Title: Xylem sap proteome of susceptible tomato inoculated with endophytic and pathogenic Fusarium oxysporum

Four-week-old Fusarium-susceptible tomato plants (cultivar C32) were root-dip inoculated with water, with the protective endophyte Fusarium oxysporum Fo47, with the wilt pathogen F. oxysporum f.sp. lycopersici (Fol007, race 2), or with a mixture of both strains. Two weeks later, xylem sap was collected by letting cut stems bleed, and it was analysed by label-free proteomics searched against tomato and fungal protein databases. Fol colonises xylem vessels and causes wilt in susceptible plants. Co-inoculation with Fo47 protects the plant without stopping the pathogen from entering the vasculature.

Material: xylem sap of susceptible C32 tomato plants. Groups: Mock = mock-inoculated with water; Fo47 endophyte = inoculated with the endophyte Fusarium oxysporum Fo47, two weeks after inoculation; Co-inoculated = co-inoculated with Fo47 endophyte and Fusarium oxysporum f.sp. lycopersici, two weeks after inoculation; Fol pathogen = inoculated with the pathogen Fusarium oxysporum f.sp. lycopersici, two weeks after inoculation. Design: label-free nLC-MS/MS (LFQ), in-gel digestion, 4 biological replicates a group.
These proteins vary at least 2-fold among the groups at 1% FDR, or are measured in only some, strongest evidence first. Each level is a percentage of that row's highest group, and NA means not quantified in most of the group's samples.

Catalase-peroxidase (KATG) from Fusarium oxysporum: Mock = NA, Fo47 endophyte = <1, Co-inoculated = <1, Fol pathogen = 100; Secreted in xylem 1 (FOXG_16418) from Fusarium oxysporum: Mock = NA, Fo47 endophyte = NA, Co-inoculated = <1, Fol pathogen = 100; Pathogenesis-related leaf protein 6 (PR1B1) from Solanum lycopersicum: Mock = <1, Fo47 endophyte = 2, Co-inoculated = 5, Fol pathogen = 100; Glucan endo-1,3-beta-glucosidase A (Q01412) from Solanum lycopersicum: Mock = <1, Fo47 endophyte = <1, Co-inoculated = 5, Fol pathogen = 100; Secreted in xylem 2 (FOXG_16416) from Fusarium oxysporum: Mock = NA, Fo47 endophyte = NA, Co-inoculated = <1, Fol pathogen = 100; Uncharacterized protein (K4BBH7) from Solanum lycopersicum: Mock = 2, Fo47 endophyte = 7, Co-inoculated = 100, Fol pathogen = 97; P69B protein (P69B) from Solanum lycopersicum: Mock = <1, Fo47 endophyte = 2, Co-inoculated = 9, Fol pathogen = 100; Putative oxidoreductase (FOXG_14258) from Fusarium oxysporum: Mock = NA, Fo47 endophyte = NA, Co-inoculated = 2, Fol pathogen = 100; Uncharacterized protein (FOZG_16463) from Fusarium oxysporum: Mock = NA, Fo47 endophyte = NA, Co-inoculated = <1, Fol pathogen = 100; Basic endochitinase (CHI14) from Solanum lycopersicum: Mock = 2, Fo47 endophyte = 1, Co-inoculated = 8, Fol pathogen = 100; Secreted in xylem 3Secreted in xylem 3 protein (FOXG_16398) from Fusarium oxysporum: Mock = NA, Fo47 endophyte = NA, Co-inoculated = 2, Fol pathogen = 100; Peroxidase (K4ASJ7) from Solanum lycopersicum: Mock = 19, Fo47 endophyte = 100, Co-inoculated = 10, Fol pathogen = 3; Glyceraldehyde-3-phosphate dehydrogenase (K4BYG6) from Solanum lycopersicum: Mock = 5, Fo47 endophyte = 4, Co-inoculated = 6, Fol pathogen = 100; Uncharacterized protein (K4B143) from Solanum lycopersicum: Mock = 62, Fo47 endophyte = 76, Co-inoculated = 100, Fol pathogen = 3; Osmotin-like protein PR-5x (PR-5x) from Solanum lycopersicum: Mock = 3, Fo47 endophyte = 29, Co-inoculated = 100, Fol pathogen = 66; Uncharacterized protein (K4B8T1) from Solanum lycopersicum: Mock = 5, Fo47 endophyte = 10, Co-inoculated = 10, Fol pathogen = 100; Uncharacterized protein (K4CMF9) from Solanum lycopersicum: Mock = 40, Fo47 endophyte = 100, Co-inoculated = 36, Fol pathogen = 7; Uncharacterized protein (K4B273) from Solanum lycopersicum: Mock = 9, Fo47 endophyte = 100, Co-inoculated = 8, Fol pathogen = NA; Uncharacterized protein (K4AXN9) from Solanum lycopersicum: Mock = 9, Fo47 endophyte = 9, Co-inoculated = 27, Fol pathogen = 100; Dihydrolipoyl dehydrogenase (K4DHT1) from Solanum lycopersicum: Mock = 5, Fo47 endophyte = 3, Co-inoculated = 4, Fol pathogen = 100; Chitinase (FOXG_10748) from Fusarium oxysporum: Mock = NA, Fo47 endophyte = NA, Co-inoculated = 2, Fol pathogen = 100; Uncharacterized protein (K4C1C9) from Solanum lycopersicum: Mock = 4, Fo47 endophyte = 2, Co-inoculated = 7, Fol pathogen = 100; Uncharacterized protein (K4B9M8) from Solanum lycopersicum: Mock = 2, Fo47 endophyte = 3, Co-inoculated = NA, Fol pathogen = 100; Uncharacterized protein (K4BK30) from Solanum lycopersicum: Mock = 10, Fo47 endophyte = 100, Co-inoculated = 8, Fol pathogen = NA; Uncharacterized protein (K4B215) from Solanum lycopersicum: Mock = 7, Fo47 endophyte = 7, Co-inoculated = 57, Fol pathogen = 100; Uncharacterized protein (K4BJT6) from Solanum lycopersicum: Mock = 16, Fo47 endophyte = 17, Co-inoculated = 13, Fol pathogen = 100.
Peptidase A1 domain-containing protein (FOXG_02588) from Fusarium oxysporum: Mock = NA, Fo47 endophyte = NA, Co-inoculated = 4, Fol pathogen = 100; Peroxidase (K4ASJ6) from Solanum lycopersicum: Mock = 72, Fo47 endophyte = 100, Co-inoculated = 23, Fol pathogen = 10; Uncharacterized protein (K4CXC8) from Solanum lycopersicum: Mock = 52, Fo47 endophyte = 100, Co-inoculated = 48, Fol pathogen = 6; Uncharacterized protein (K4CEP2) from Solanum lycopersicum: Mock = 5, Fo47 endophyte = 7, Co-inoculated = 8, Fol pathogen = 100; Aconitate hydratase (K4DBC4) from Solanum lycopersicum: Mock = 9, Fo47 endophyte = 10, Co-inoculated = 16, Fol pathogen = 100; Uncharacterized protein (K4D2M7) from Solanum lycopersicum: Mock = 14, Fo47 endophyte = 24, Co-inoculated = 100, Fol pathogen = 79; Cysteine protease (Rcr3) from Solanum lycopersicum: Mock = 7, Fo47 endophyte = 10, Co-inoculated = 19, Fol pathogen = 100; Uncharacterized protein (K4D358) from Solanum lycopersicum: Mock = 19, Fo47 endophyte = 100, Co-inoculated = 11, Fol pathogen = NA; Beta-galactosidase (TBG5) from Solanum lycopersicum: Mock = 98, Fo47 endophyte = 100, Co-inoculated = 85, Fol pathogen = 20; Peroxidase (K4BDL3) from Solanum lycopersicum: Mock = 100, Fo47 endophyte = 85, Co-inoculated = 75, Fol pathogen = 15; Peroxidase (K4CFF0) from Solanum lycopersicum: Mock = 42, Fo47 endophyte = 100, Co-inoculated = 17, Fol pathogen = 10; Uncharacterized protein (K4CLQ0) from Solanum lycopersicum: Mock = 47, Fo47 endophyte = 100, Co-inoculated = 10, Fol pathogen = NA; Purple acid phosphatase (K4DC68) from Solanum lycopersicum: Mock = 53, Fo47 endophyte = 89, Co-inoculated = 100, Fol pathogen = 12; Uncharacterized protein (K4CAY2) from Solanum lycopersicum: Mock = 19, Fo47 endophyte = 13, Co-inoculated = 17, Fol pathogen = 100; Uncharacterized protein (K4BJT7) from Solanum lycopersicum: Mock = 10, Fo47 endophyte = 9, Co-inoculated = 10, Fol pathogen = 100; Suberization-associated anionic peroxidase 1 (TAP1) from Solanum lycopersicum: Mock = 59, Fo47 endophyte = 100, Co-inoculated = 22, Fol pathogen = 23; Uncharacterized protein (K4AXG2) from Solanum lycopersicum: Mock = 100, Fo47 endophyte = 75, Co-inoculated = 62, Fol pathogen = 18; Uncharacterized protein (K4C145) from Solanum lycopersicum: Mock = 12, Fo47 endophyte = 14, Co-inoculated = 38, Fol pathogen = 100; Peroxidase (K4BCJ4) from Solanum lycopersicum: Mock = 75, Fo47 endophyte = 100, Co-inoculated = 48, Fol pathogen = 14; Uncharacterized protein (K4CFP9) from Solanum lycopersicum: Mock = 35, Fo47 endophyte = 100, Co-inoculated = 14, Fol pathogen = NA; Uncharacterized protein (K4CGA2) from Solanum lycopersicum: Mock = 13, Fo47 endophyte = 25, Co-inoculated = 34, Fol pathogen = 100; Uncharacterized protein (K4DHM7) from Solanum lycopersicum: Mock = 10, Fo47 endophyte = 20, Co-inoculated = 30, Fol pathogen = 100; Uncharacterized protein (K4CZD6) from Solanum lycopersicum: Mock = 100, Fo47 endophyte = 80, Co-inoculated = 46, Fol pathogen = 23; Uncharacterized protein (K4C455) from Solanum lycopersicum: Mock = NA, Fo47 endophyte = NA, Co-inoculated = 13, Fol pathogen = 100; Uncharacterized protein (K4CVF8) from Solanum lycopersicum: Mock = 52, Fo47 endophyte = 100, Co-inoculated = 47, Fol pathogen = 17; Uncharacterized protein (K4BV28) from Solanum lycopersicum: Mock = 25, Fo47 endophyte = 15, Co-inoculated = 21, Fol pathogen = 100.
Uncharacterized protein (K4CHZ2) from Solanum lycopersicum: Mock = 59, Fo47 endophyte = 100, Co-inoculated = 31, Fol pathogen = 18; Uncharacterized protein (K4AZ93) from Solanum lycopersicum: Mock = 59, Fo47 endophyte = 100, Co-inoculated = 26, Fol pathogen = 22; Uncharacterized protein (K4D401) from Solanum lycopersicum: Mock = 84, Fo47 endophyte = 100, Co-inoculated = 43, Fol pathogen = 20; Uncharacterized protein (K4BKK1) from Solanum lycopersicum: Mock = 23, Fo47 endophyte = 33, Co-inoculated = 23, Fol pathogen = 100; Uncharacterized protein (K4CN23) from Solanum lycopersicum: Mock = 37, Fo47 endophyte = 24, Co-inoculated = 21, Fol pathogen = 100; Uncharacterized protein (K4BVZ8) from Solanum lycopersicum: Mock = 71, Fo47 endophyte = 100, Co-inoculated = 89, Fol pathogen = 25; Uncharacterized protein (K4BN40) from Solanum lycopersicum: Mock = 32, Fo47 endophyte = 20, Co-inoculated = 34, Fol pathogen = 100; Uncharacterized protein (K4BQ22) from Solanum lycopersicum: Mock = 100, Fo47 endophyte = 70, Co-inoculated = 51, Fol pathogen = 22; Uncharacterized protein (K4D691) from Solanum lycopersicum: Mock = 60, Fo47 endophyte = 100, Co-inoculated = 23, Fol pathogen = 33; Uncharacterized protein (K4DCX7) from Solanum lycopersicum: Mock = 77, Fo47 endophyte = 100, Co-inoculated = 44, Fol pathogen = 24; Uncharacterized protein (K4BUP8) from Solanum lycopersicum: Mock = 100, Fo47 endophyte = 82, Co-inoculated = 82, Fol pathogen = 25; Peroxidase (K4C1C0) from Solanum lycopersicum: Mock = 100, Fo47 endophyte = 98, Co-inoculated = 42, Fol pathogen = 26; Superoxide dismutase [Cu-Zn] 2 (SODCC.5/SODCC.1) from Solanum lycopersicum: Mock = 45, Fo47 endophyte = 28, Co-inoculated = 31, Fol pathogen = 100; Uncharacterized protein (K4B469) from Solanum lycopersicum: Mock = 36, Fo47 endophyte = 100, Co-inoculated = 30, Fol pathogen = 43; Uncharacterized protein (K4CH57) from Solanum lycopersicum: Mock = 95, Fo47 endophyte = 100, Co-inoculated = 31, Fol pathogen = NA; Suberization-associated anionic peroxidase 2 (TAP2) from Solanum lycopersicum: Mock = 51, Fo47 endophyte = 100, Co-inoculated = 34, Fol pathogen = 63; Alpha-galactosidase (K4BY93) from Solanum lycopersicum: Mock = 79, Fo47 endophyte = 75, Co-inoculated = 100, Fol pathogen = 39; Peroxidase (K4CEY0) from Solanum lycopersicum: Mock = 44, Fo47 endophyte = 100, Co-inoculated = 38, Fol pathogen = NA; Protein ecm33 (FOZG_11101) from Fusarium oxysporum: Mock = NA, Fo47 endophyte = NA, Co-inoculated = NA, Fol pathogen = 100; Uncharacterized protein (FOZG_11861) from Fusarium oxysporum: Mock = NA, Fo47 endophyte = NA, Co-inoculated = NA, Fol pathogen = 100; Sialidase-1 (FOZG_13775) from Fusarium oxysporum: Mock = NA, Fo47 endophyte = NA, Co-inoculated = NA, Fol pathogen = 100; Carboxypeptidase (FOZG_04283) from Fusarium oxysporum: Mock = NA, Fo47 endophyte = NA, Co-inoculated = NA, Fol pathogen = 100; Glucose-methanol-choline oxidoreductase N-terminal domain-containing protein (FOXG_09774) from Fusarium oxysporum: Mock = NA, Fo47 endophyte = NA, Co-inoculated = NA, Fol pathogen = 100; PR10 protein (K4CWC5) from Solanum lycopersicum: Mock = NA, Fo47 endophyte = NA, Co-inoculated = NA, Fol pathogen = 100; Uncharacterized protein (FOXG_10940) from Fusarium oxysporum: Mock = NA, Fo47 endophyte = NA, Co-inoculated = NA, Fol pathogen = 100; Peptidase A1 domain-containing protein (FOXG_15833) from Fusarium oxysporum: Mock = NA, Fo47 endophyte = NA, Co-inoculated = NA, Fol pathogen = 100.
1,3-beta-glucanosyltransferase (FOZG_02715) from Fusarium oxysporum: Mock = NA, Fo47 endophyte = NA, Co-inoculated = NA, Fol pathogen = 100; Uncharacterized protein (FOXG_05750) from Fusarium oxysporum: Mock = NA, Fo47 endophyte = NA, Co-inoculated = NA, Fol pathogen = 100; Rhodanese domain-containing protein (FOZG_04864) from Fusarium oxysporum: Mock = NA, Fo47 endophyte = NA, Co-inoculated = NA, Fol pathogen = 100; Pectinesterase (FOZG_13120) from Fusarium oxysporum: Mock = NA, Fo47 endophyte = NA, Co-inoculated = NA, Fol pathogen = 100.

Fol effectors of the Secreted in xylem family (Six1, Six2, Six3) and a fungal catalase-peroxidase reach their highest levels in sap from pathogen-only plants and are barely detected after co-inoculation with the endophyte. Classic pathogenesis-related proteins peak in the diseased plants, including PR-1-type leaf protein 6, glucan endo-1,3-beta-glucosidase A, the P69B subtilase and a basic endochitinase, while the β-glucanase K4BBH7 is high in both co-inoculated and pathogen-inoculated sap. Intracellular enzymes such as glyceraldehyde-3-phosphate dehydrogenase and aconitase also peak in wilting plants, which may reflect tissue damage rather than secretion.